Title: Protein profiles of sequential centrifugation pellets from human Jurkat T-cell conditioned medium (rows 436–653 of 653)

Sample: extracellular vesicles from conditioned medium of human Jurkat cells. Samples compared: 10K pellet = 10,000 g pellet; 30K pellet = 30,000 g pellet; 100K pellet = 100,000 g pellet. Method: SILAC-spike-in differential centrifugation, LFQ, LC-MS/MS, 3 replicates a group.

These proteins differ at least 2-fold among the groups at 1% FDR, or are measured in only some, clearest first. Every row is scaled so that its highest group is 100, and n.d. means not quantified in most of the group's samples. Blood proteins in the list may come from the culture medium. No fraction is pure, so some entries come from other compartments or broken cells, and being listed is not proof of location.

- ATP5PF, ATP synthase peripheral stalk subunit F6, mitochondrial: 10K pellet = 100, 30K pellet = 32, 100K pellet = n.d.
- OAS2, 2'-5'-oligoadenylate synthase 2: 10K pellet = 39, 30K pellet = 72, 100K pellet = 100
- GAB2, GRB2-associated-binding protein 2: 10K pellet = 36, 30K pellet = 55, 100K pellet = 100
- GNB2, Guanine nucleotide-binding protein G(I)/G(S)/G(T) subunit beta-2: 10K pellet = 35, 30K pellet = 74, 100K pellet = 100
- KHDRBS1, KH domain-containing, RNA-binding, signal transduction-associated protein 1: 10K pellet = 100, 30K pellet = 32, 100K pellet = 37
- LMBRD2, G-protein coupled receptor-associated protein LMBRD2: 10K pellet = 38, 30K pellet = 38, 100K pellet = 100
- TAX1BP3, Tax1-binding protein 3: 10K pellet = 100, 30K pellet = 39, 100K pellet = 43
- EIF2D, Eukaryotic translation initiation factor 2D: 10K pellet = 100, 30K pellet = 63, 100K pellet = 29
- CD2, T-cell surface antigen CD2: 10K pellet = 37, 30K pellet = 66, 100K pellet = 100
- GNAO1, Guanine nucleotide-binding protein G(o) subunit alpha: 10K pellet = 31, 30K pellet = 74, 100K pellet = 100
- IL1RAP, Interleukin-1 receptor accessory protein: 10K pellet = 35, 30K pellet = 68, 100K pellet = 100
- BROX, BRO1 domain-containing protein BROX: 10K pellet = 34, 30K pellet = 28, 100K pellet = 100
- UQCC2, Ubiquinol-cytochrome c reductase complex assembly factor 2: 10K pellet = 100, 30K pellet = 28, 100K pellet = n.d.
- RHOF, Rho-related GTP-binding protein RhoF: 10K pellet = 41, 30K pellet = 92, 100K pellet = 100
- UTRN, Utrophin: 10K pellet = 47, 30K pellet = 84, 100K pellet = 100
- CSNK2B, Casein kinase II subunit beta: 10K pellet = 100, 30K pellet = 57, 100K pellet = 40
- PALS2, Protein PALS2: 10K pellet = 44, 30K pellet = 73, 100K pellet = 100
- ATP11C, Phospholipid-transporting ATPase IG: 10K pellet = 42, 30K pellet = 90, 100K pellet = 100
- SLAMF6, SLAM family member 6: 10K pellet = 41, 30K pellet = 76, 100K pellet = 100
- MBLAC2, Acyl-coenzyme A thioesterase MBLAC2: 10K pellet = 40, 30K pellet = 71, 100K pellet = 100
- CD5, T-cell surface glycoprotein CD5: 10K pellet = 43, 30K pellet = 53, 100K pellet = 100
- HNRNPA2B1, Heterogeneous nuclear ribonucleoproteins A2/B1: 10K pellet = 100, 30K pellet = 59, 100K pellet = 45
- ERBIN, Erbin: 10K pellet = 43, 30K pellet = 79, 100K pellet = 100
- CAMKV, CaM kinase-like vesicle-associated protein: 10K pellet = 32, 30K pellet = 51, 100K pellet = 100
- RPL23, Large ribosomal subunit protein uL14: 10K pellet = 100, 30K pellet = 32, 100K pellet = 32
- SNTB2, Beta-2-syntrophin: 10K pellet = 41, 30K pellet = 71, 100K pellet = 100
- MYL6, Myosin light polypeptide 6: 10K pellet = 78, 30K pellet = 100, 100K pellet = 47
- JAM3, Junctional adhesion molecule C: 10K pellet = 39, 30K pellet = 71, 100K pellet = 100
- CRYBG1, Beta/gamma crystallin domain-containing protein 1: 10K pellet = 100, 30K pellet = 86, 100K pellet = 34
- SLC35E1, Solute carrier family 35 member E1: 10K pellet = 33, 30K pellet = 35, 100K pellet = 100
- VPS35L, VPS35 endosomal protein-sorting factor-like: 10K pellet = 32, 30K pellet = 100, 100K pellet = 80
- GNB4, Guanine nucleotide-binding protein subunit beta-4: 10K pellet = 45, 30K pellet = 69, 100K pellet = 100
- CORO7, Coronin-7: 10K pellet = 44, 30K pellet = 75, 100K pellet = 100
- STX2, Syntaxin-2: 10K pellet = 37, 30K pellet = 68, 100K pellet = 100
- GRAP2, GRB2-related adapter protein 2: 10K pellet = 35, 30K pellet = 48, 100K pellet = 100
- PRKAA1, 5'-AMP-activated protein kinase catalytic subunit alpha-1: 10K pellet = 44, 30K pellet = 70, 100K pellet = 100
- BTN2A1, Butyrophilin subfamily 2 member A1: 10K pellet = 38, 30K pellet = 67, 100K pellet = 100
- SRSF2, Serine/arginine-rich splicing factor 2: 10K pellet = 35, 30K pellet = 32, 100K pellet = 100
- RAB8A, Ras-related protein Rab-8A: 10K pellet = 37, 30K pellet = 67, 100K pellet = 100
- DLG1, Disks large homolog 1: 10K pellet = 46, 30K pellet = 73, 100K pellet = 100
- UBXN6, UBX domain-containing protein 6: 10K pellet = 37, 30K pellet = 65, 100K pellet = 100
- ETFA, Electron transfer flavoprotein subunit alpha, mitochondrial: 10K pellet = 100, 30K pellet = 60, 100K pellet = 40
- SPAG1, Sperm-associated antigen 1: 10K pellet = 35, 30K pellet = n.d., 100K pellet = 100
- SPAG5, Sperm-associated antigen 5: 10K pellet = 100, 30K pellet = 52, 100K pellet = 31
- ATP9B, Probable phospholipid-transporting ATPase IIB: 10K pellet = 31, 30K pellet = 51, 100K pellet = 100
- SVIP, Small VCP/p97-interacting protein: 10K pellet = 40, 30K pellet = 71, 100K pellet = 100
- FBXL20, F-box/LRR-repeat protein 20: 10K pellet = 33, 30K pellet = 70, 100K pellet = 100
- NPM1, Nucleophosmin: 10K pellet = 100, 30K pellet = 72, 100K pellet = 47
- CYRIB, CYFIP-related Rac1 interactor B: 10K pellet = 40, 30K pellet = 60, 100K pellet = 100
- PLEK, Pleckstrin: 10K pellet = 36, 30K pellet = 69, 100K pellet = 100
- RHOH, Rho-related GTP-binding protein RhoH: 10K pellet = 33, 30K pellet = 47, 100K pellet = 100
- SYK, Tyrosine-protein kinase SYK: 10K pellet = 39, 30K pellet = 55, 100K pellet = 100
- LAMP1, Lysosome-associated membrane glycoprotein 1: 10K pellet = 100, 30K pellet = 50, 100K pellet = 33
- NHERF2, Na(+)/H(+) exchange regulatory cofactor NHE-RF2: 10K pellet = 38, 30K pellet = 62, 100K pellet = 100
- SELPLG, P-selectin glycoprotein ligand 1: 10K pellet = 33, 30K pellet = 76, 100K pellet = 100
- RAB29, Ras-related protein Rab-7L1: 10K pellet = 36, 30K pellet = 61, 100K pellet = 100
- PRPF6, Pre-mRNA-processing factor 6: 10K pellet = 100, 30K pellet = 62, 100K pellet = 43
- CYSTM1, Cysteine-rich and transmembrane domain-containing protein 1: 10K pellet = 37, 30K pellet = 48, 100K pellet = 100
- ASF1A, Histone chaperone ASF1A: 10K pellet = 97, 30K pellet = 100, 100K pellet = 32
- KIRREL1, Kin of IRRE-like protein 1: 10K pellet = 37, 30K pellet = 63, 100K pellet = 100
- NIBAN2, Protein Niban 2: 10K pellet = 43, 30K pellet = 80, 100K pellet = 100
- RNF149, E3 ubiquitin-protein ligase RNF149: 10K pellet = 37, 30K pellet = 67, 100K pellet = 100
- ZAP70, Tyrosine-protein kinase ZAP-70: 10K pellet = 44, 30K pellet = 52, 100K pellet = 100
- ITM2A, Integral membrane protein 2A: 10K pellet = 37, 30K pellet = 42, 100K pellet = 100
- NOTCH2, Neurogenic locus notch homolog protein 2: 10K pellet = 41, 30K pellet = 67, 100K pellet = 100
- LCP2, Lymphocyte cytosolic protein 2: 10K pellet = 40, 30K pellet = 67, 100K pellet = 100
- THEMIS, Protein THEMIS: 10K pellet = 42, 30K pellet = 56, 100K pellet = 100
- TKT, Transketolase: 10K pellet = 77, 30K pellet = 100, 100K pellet = 45
- CNP, 2',3'-cyclic-nucleotide 3'-phosphodiesterase: 10K pellet = 46, 30K pellet = 82, 100K pellet = 100
- NCK2, Cytoplasmic protein NCK2: 10K pellet = 37, 30K pellet = 49, 100K pellet = 100
- TBC1D10A, TBC1 domain family member 10A: 10K pellet = 43, 30K pellet = 83, 100K pellet = 100
- SEC31A, Protein transport protein Sec31A: 10K pellet = 100, 30K pellet = 54, 100K pellet = 40
- UQCRB, Cytochrome b-c1 complex subunit 7: 10K pellet = 100, 30K pellet = 41, 100K pellet = 35
- NOTCH3, Neurogenic locus notch homolog protein 3: 10K pellet = 35, 30K pellet = 72, 100K pellet = 100
- NONO, Non-POU domain-containing octamer-binding protein: 10K pellet = 100, 30K pellet = 60, 100K pellet = 45
- CSNK1G2, Casein kinase I isoform gamma-2: 10K pellet = 40, 30K pellet = 73, 100K pellet = 100
- CSTF3, Cleavage stimulation factor subunit 3: 10K pellet = 37, 30K pellet = 100, 100K pellet = 100
- FARSA, Phenylalanine--tRNA ligase alpha subunit: 10K pellet = 100, 30K pellet = 54, 100K pellet = 40
- AK2, Adenylate kinase 2, mitochondrial: 10K pellet = 100, 30K pellet = 64, 100K pellet = 40
- DBN1, Drebrin: 10K pellet = 99, 30K pellet = 100, 100K pellet = 45
- PLCB1, 1-phosphatidylinositol 4,5-bisphosphate phosphodiesterase beta-1: 10K pellet = 37, 30K pellet = 70, 100K pellet = 100
- PECAM1, Platelet endothelial cell adhesion molecule: 10K pellet = 35, 30K pellet = 66, 100K pellet = 100
- AKT3, RAC-gamma serine/threonine-protein kinase: 10K pellet = 40, 30K pellet = 66, 100K pellet = 100
- RHOA, Transforming protein RhoA: 10K pellet = 39, 30K pellet = 66, 100K pellet = 100
- LRRC1, Leucine-rich repeat-containing protein 1: 10K pellet = 47, 30K pellet = 100, 100K pellet = 37
- DCUN1D3, DCN1-like protein 3: 10K pellet = 34, 30K pellet = 60, 100K pellet = 100
- CAPN7, Calpain-7: 10K pellet = 38, 30K pellet = 47, 100K pellet = 100
- SLCO3A1, Solute carrier organic anion transporter family member 3A1: 10K pellet = 40, 30K pellet = 63, 100K pellet = 100
- MPP2, MAGUK p55 subfamily member 2: 10K pellet = 46, 30K pellet = 78, 100K pellet = 100
- TULP3, Tubby-related protein 3: 10K pellet = 35, 30K pellet = 80, 100K pellet = 100
- GNA13, Guanine nucleotide-binding protein subunit alpha-13: 10K pellet = 46, 30K pellet = 73, 100K pellet = 100
- ZDHHC20, Palmitoyltransferase ZDHHC20: 10K pellet = 43, 30K pellet = 70, 100K pellet = 100
- TNFRSF8, Tumor necrosis factor receptor superfamily member 8: 10K pellet = 40, 30K pellet = 63, 100K pellet = 100
- PTK7, Inactive tyrosine-protein kinase 7: 10K pellet = 47, 30K pellet = 70, 100K pellet = 100
- BMPR1A, Bone morphogenetic protein receptor type-1A: 10K pellet = 38, 30K pellet = 79, 100K pellet = 100
- SH2D1A, SH2 domain-containing protein 1A: 10K pellet = 39, 30K pellet = 100, 100K pellet = 91
- FYN, Tyrosine-protein kinase Fyn: 10K pellet = 46, 30K pellet = 59, 100K pellet = 100
- MPP1, 55 kDa erythrocyte membrane protein: 10K pellet = 46, 30K pellet = 80, 100K pellet = 100
- SPN, Leukosialin: 10K pellet = 42, 30K pellet = 73, 100K pellet = 100
- APH1A, Gamma-secretase subunit APH-1A: 10K pellet = 40, 30K pellet = 81, 100K pellet = 100
- MEAK7, MTOR-associated protein MEAK7: 10K pellet = 44, 30K pellet = 81, 100K pellet = 100
- TWF2, Twinfilin-2: 10K pellet = 48, 30K pellet = 81, 100K pellet = 100
- YKT6, Synaptobrevin homolog YKT6: 10K pellet = 42, 30K pellet = 70, 100K pellet = 100
- STK26, Serine/threonine-protein kinase 26: 10K pellet = 47, 30K pellet = 71, 100K pellet = 100
- HYCC1, Hyccin: 10K pellet = 39, 30K pellet = 99, 100K pellet = 100
- VIM, Vimentin: 10K pellet = 100, 30K pellet = 83, 100K pellet = 47
- ATP6V0A2, V-type proton ATPase 116 kDa subunit a 2: 10K pellet = 39, 30K pellet = 43, 100K pellet = 100
- BLK, Tyrosine-protein kinase Blk: 10K pellet = 39, 30K pellet = 78, 100K pellet = 100
- GRK5, G protein-coupled receptor kinase 5: 10K pellet = 37, 30K pellet = 61, 100K pellet = 100
- RPS14, Small ribosomal subunit protein uS11: 10K pellet = 100, 30K pellet = 58, 100K pellet = 48
- SCARB1, Scavenger receptor class B member 1: 10K pellet = 38, 30K pellet = 74, 100K pellet = 100
- RSPRY1, RING finger and SPRY domain-containing protein 1: 10K pellet = 42, 30K pellet = 65, 100K pellet = 100
- CABLES2, CDK5 and ABL1 enzyme substrate 2: 10K pellet = 38, 30K pellet = 44, 100K pellet = 100
- ATP7A, Copper-transporting ATPase 1: 10K pellet = 48, 30K pellet = 78, 100K pellet = 100
- ARAP2, Arf-GAP with Rho-GAP domain, ANK repeat and PH domain-containing protein 2: 10K pellet = 40, 30K pellet = 60, 100K pellet = 100
- RALB, Ras-related protein Ral-B: 10K pellet = 43, 30K pellet = 100, 100K pellet = 90
- MYCBP2, E3 ubiquitin-protein ligase MYCBP2: 10K pellet = 100, 30K pellet = 58, 100K pellet = 38
- CD3G, T-cell surface glycoprotein CD3 gamma chain: 10K pellet = 41, 30K pellet = 63, 100K pellet = 100
- ANXA7, Annexin A7: 10K pellet = 49, 30K pellet = 66, 100K pellet = 100
- PPP1R9B, Neurabin-2: 10K pellet = 100, 30K pellet = 92, 100K pellet = 38
- PI4K2A, Phosphatidylinositol 4-kinase type 2-alpha: 10K pellet = 38, 30K pellet = 41, 100K pellet = 100
- ERICH5, Glutamate-rich protein 5: 10K pellet = 45, 30K pellet = 65, 100K pellet = 100
- CTNNA1, Catenin alpha-1: 10K pellet = 46, 30K pellet = 71, 100K pellet = 100
- G3BP1, Ras GTPase-activating protein-binding protein 1: 10K pellet = 100, 30K pellet = 70, 100K pellet = 47
- NDUFS1, NADH-ubiquinone oxidoreductase 75 kDa subunit, mitochondrial: 10K pellet = 100, 30K pellet = 38, 100K pellet = n.d.
- CALR, Calreticulin: 10K pellet = 100, 30K pellet = 65, 100K pellet = 41
- HLA-C, HLA class I histocompatibility antigen, C alpha chain: 10K pellet = 38, 30K pellet = 51, 100K pellet = 100
- MYH9, Myosin-9: 10K pellet = 85, 30K pellet = 100, 100K pellet = 48
- BTN3A3, Butyrophilin subfamily 3 member A3: 10K pellet = 43, 30K pellet = 89, 100K pellet = 100
- NIBAN1, Protein Niban 1: 10K pellet = 46, 30K pellet = 81, 100K pellet = 100
- PIK3CB, Phosphatidylinositol 4,5-bisphosphate 3-kinase catalytic subunit beta isoform: 10K pellet = 38, 30K pellet = 49, 100K pellet = 100
- CD59, CD59 glycoprotein: 10K pellet = 45, 30K pellet = 58, 100K pellet = 100
- DNAJC13, DnaJ homolog subfamily C member 13: 10K pellet = 51, 30K pellet = 46, 100K pellet = 100
- CSNK1G3, Casein kinase I isoform gamma-3: 10K pellet = 51, 30K pellet = 42, 100K pellet = 100
- MYL12B, Myosin regulatory light chain 12B: 10K pellet = 83, 30K pellet = 100, 100K pellet = 43
- SNAP23, Synaptosomal-associated protein 23: 10K pellet = 47, 30K pellet = 80, 100K pellet = 100
- PDIA3, Protein disulfide-isomerase A3: 10K pellet = 100, 30K pellet = 62, 100K pellet = 41
- ARHGAP30, Rho GTPase-activating protein 30: 10K pellet = 45, 30K pellet = 78, 100K pellet = 100
- GGT1/GGT2P/GGT3P, Glutathione hydrolase 1 proenzyme: 10K pellet = 44, 30K pellet = 57, 100K pellet = 100
- CNNM3, Metal transporter CNNM3: 10K pellet = 49, 30K pellet = 80, 100K pellet = 100
- RAP1B/RAP1BL, Ras-related protein Rap-1b: 10K pellet = 42, 30K pellet = 80, 100K pellet = 100
- CCAR2, Cell cycle and apoptosis regulator protein 2: 10K pellet = 100, 30K pellet = 54, 100K pellet = 48
- RHOG, Rho-related GTP-binding protein RhoG: 10K pellet = 48, 30K pellet = 70, 100K pellet = 100
- CSNK2A1/CSNK2A3, Casein kinase II subunit alpha: 10K pellet = 100, 30K pellet = 55, 100K pellet = 42
- TRBV12-3/TRBV12-4, T cell receptor beta variable 12-3: 10K pellet = 46, 30K pellet = 57, 100K pellet = 100
- NCK1, SH2/SH3 adapter protein NCK1: 10K pellet = 41, 30K pellet = 70, 100K pellet = 100
- DDX39A, ATP-dependent RNA helicase DDX39A: 10K pellet = 100, 30K pellet = 44, 100K pellet = 39
- CSNK2A2, Casein kinase II subunit alpha': 10K pellet = 100, 30K pellet = 72, 100K pellet = 41
- CDCA3, Cell division cycle-associated protein 3: 10K pellet = 39, 30K pellet = 66, 100K pellet = 100
- TNFAIP8, Tumor necrosis factor alpha-induced protein 8: 10K pellet = 40, 30K pellet = 100, 100K pellet = 79
- EPB41L2, Band 4.1-like protein 2: 10K pellet = 50, 30K pellet = 91, 100K pellet = 100
- RAB5B, Ras-related protein Rab-5B: 10K pellet = 45, 30K pellet = 67, 100K pellet = 100
- NCSTN, Nicastrin: 10K pellet = 42, 30K pellet = 61, 100K pellet = 100
- CHMP2A, Charged multivesicular body protein 2a: 10K pellet = 66, 30K pellet = 42, 100K pellet = 100
- EPB41L5, Band 4.1-like protein 5: 10K pellet = 40, 30K pellet = 78, 100K pellet = 100
- SNRPA, U1 small nuclear ribonucleoprotein A: 10K pellet = 75, 30K pellet = 100, 100K pellet = 40
- PAXIP1, PAX-interacting protein 1: 10K pellet = n.d., 30K pellet = 47, 100K pellet = 100
- EIF2B5, Translation initiation factor eIF2B subunit epsilon: 10K pellet = 100, 30K pellet = 49, 100K pellet = 44
- AKT2, RAC-beta serine/threonine-protein kinase: 10K pellet = 44, 30K pellet = 85, 100K pellet = 100
- TOP2A, DNA topoisomerase 2-alpha: 10K pellet = 90, 30K pellet = 48, 100K pellet = 100
- CEP55, Centrosomal protein of 55 kDa: 10K pellet = 100, 30K pellet = 46, 100K pellet = 57
- ILK, Scaffold protein ILK: 10K pellet = 45, 30K pellet = 61, 100K pellet = 100
- FKBP2, Peptidyl-prolyl cis-trans isomerase FKBP2: 10K pellet = 100, 30K pellet = 91, 100K pellet = 43
- SIRPG, Signal-regulatory protein gamma: 10K pellet = 42, 30K pellet = 67, 100K pellet = 100
- OSTF1, Osteoclast-stimulating factor 1: 10K pellet = 41, 30K pellet = 69, 100K pellet = 100
- PAG1, Phosphoprotein associated with glycosphingolipid-enriched microdomains 1: 10K pellet = 44, 30K pellet = 88, 100K pellet = 100
- FLOT2, Flotillin-2: 10K pellet = 44, 30K pellet = 60, 100K pellet = 100
- DOK2, Docking protein 2: 10K pellet = 43, 30K pellet = 64, 100K pellet = 100
- DERA, Deoxyribose-phosphate aldolase: 10K pellet = 44, 30K pellet = 61, 100K pellet = 100
- GOLGA3, Golgin subfamily A member 3: 10K pellet = 100, 30K pellet = 43, 100K pellet = 59
- SLC16A10, Monocarboxylate transporter 10: 10K pellet = 47, 30K pellet = 74, 100K pellet = 100
- RPS28, Small ribosomal subunit protein eS28: 10K pellet = 100, 30K pellet = 59, 100K pellet = 45
- CA8, Carbonic anhydrase-related protein: 10K pellet = 42, 30K pellet = 46, 100K pellet = 100
- CD63, CD63 antigen: 10K pellet = 46, 30K pellet = 45, 100K pellet = 100
- PRKD2, Serine/threonine-protein kinase D2: 10K pellet = 43, 30K pellet = 74, 100K pellet = 100
- SEC16A, Protein transport protein Sec16A: 10K pellet = 44, 30K pellet = 47, 100K pellet = 100
- EZR, Ezrin: 10K pellet = 48, 30K pellet = 93, 100K pellet = 100
- CNN2, Calponin-2: 10K pellet = 96, 30K pellet = 100, 100K pellet = 49
- RAB23, Ras-related protein Rab-23: 10K pellet = 45, 30K pellet = 68, 100K pellet = 100
- TFRC, Transferrin receptor protein 1: 10K pellet = 48, 30K pellet = 53, 100K pellet = 100
- HIRIP3, HIRA-interacting protein 3: 10K pellet = 86, 30K pellet = 100, 100K pellet = 42
- IL17RA, Interleukin-17 receptor A: 10K pellet = 44, 30K pellet = 60, 100K pellet = 100
- RGS19, Regulator of G-protein signaling 19: 10K pellet = 44, 30K pellet = 84, 100K pellet = 100
- YTHDF2, YTH domain-containing family protein 2: 10K pellet = 100, 30K pellet = 64, 100K pellet = 42
- GNG2, Guanine nucleotide-binding protein G(I)/G(S)/G(O) subunit gamma-2: 10K pellet = 43, 30K pellet = 70, 100K pellet = 100
- IMPDH1, Inosine-5'-monophosphate dehydrogenase 1: 10K pellet = 81, 30K pellet = 100, 100K pellet = 43
- SNX17, Sorting nexin-17: 10K pellet = 49, 30K pellet = 76, 100K pellet = 100
- DCTN2, Dynactin subunit 2: 10K pellet = 100, 30K pellet = 93, 100K pellet = 50
- SAE1, SUMO-activating enzyme subunit 1: 10K pellet = 97, 30K pellet = 100, 100K pellet = 46
- KIF2C, Kinesin-like protein KIF2C: 10K pellet = 100, 30K pellet = 66, 100K pellet = 44
- PRKAB1, 5'-AMP-activated protein kinase subunit beta-1: 10K pellet = 45, 30K pellet = 78, 100K pellet = 100
- DHX16, Pre-mRNA-splicing factor ATP-dependent RNA helicase DHX16: 10K pellet = 100, 30K pellet = 45, 100K pellet = 45
- HINT3, Adenosine 5'-monophosphoramidase HINT3: 10K pellet = 47, 30K pellet = 76, 100K pellet = 100
- FUBP3, Far upstream element-binding protein 3: 10K pellet = 100, 30K pellet = 53, 100K pellet = 46
- P4HB, Protein disulfide-isomerase: 10K pellet = 100, 30K pellet = 67, 100K pellet = 45
- SNRPB2, U2 small nuclear ribonucleoprotein B'': 10K pellet = 100, 30K pellet = 98, 100K pellet = 47
- WTAP, Pre-mRNA-splicing regulator WTAP: 10K pellet = 100, 30K pellet = 58, 100K pellet = 44
- SLC7A1, High affinity cationic amino acid transporter 1: 10K pellet = 49, 30K pellet = 72, 100K pellet = 100
- RDX, Radixin: 10K pellet = 50, 30K pellet = 100, 100K pellet = 91
- CLIC4, Chloride intracellular channel protein 4: 10K pellet = 50, 30K pellet = 100, 100K pellet = 52
- CHMP1A, Charged multivesicular body protein 1a: 10K pellet = 60, 30K pellet = 48, 100K pellet = 100
- RAC1, Ras-related C3 botulinum toxin substrate 1: 10K pellet = 47, 30K pellet = 72, 100K pellet = 100
- LLGL1, Lethal(2) giant larvae protein homolog 1: 10K pellet = 49, 30K pellet = 83, 100K pellet = 100
- HSP90B1, Endoplasmin: 10K pellet = 100, 30K pellet = 65, 100K pellet = 48
- ZCCHC7, Zinc finger CCHC domain-containing protein 7: 10K pellet = 46, 30K pellet = 51, 100K pellet = 100
- PDIA4, Protein disulfide-isomerase A4: 10K pellet = 100, 30K pellet = 75, 100K pellet = 46
- STX7, Syntaxin-7: 10K pellet = 50, 30K pellet = 54, 100K pellet = 100
- PIK3CA, Phosphatidylinositol 4,5-bisphosphate 3-kinase catalytic subunit alpha isoform: 10K pellet = 46, 30K pellet = 54, 100K pellet = 100
- GGA3, ADP-ribosylation factor-binding protein GGA3: 10K pellet = 48, 30K pellet = 76, 100K pellet = 100
- SLC7A5, Large neutral amino acids transporter small subunit 1: 10K pellet = 48, 30K pellet = 78, 100K pellet = 100
- RPL13, Large ribosomal subunit protein eL13: 10K pellet = 81, 30K pellet = 47, 100K pellet = 100
- DBNL, Drebrin-like protein: 10K pellet = 49, 30K pellet = 75, 100K pellet = 100
- UBA2, SUMO-activating enzyme subunit 2: 10K pellet = 100, 30K pellet = 80, 100K pellet = 48
- SLC5A6, Sodium-dependent multivitamin transporter: 10K pellet = 49, 30K pellet = 100, 100K pellet = 89
- UBE2R2, Ubiquitin-conjugating enzyme E2 R2: 10K pellet = 85, 30K pellet = 100, 100K pellet = 48
- ERVH48-1, Suppressyn: 10K pellet = 49, 30K pellet = 85, 100K pellet = 100
- FNBP1, Formin-binding protein 1: 10K pellet = 49, 30K pellet = 80, 100K pellet = 100
- CNN3, Calponin-3: 10K pellet = 97, 30K pellet = 100, 100K pellet = 50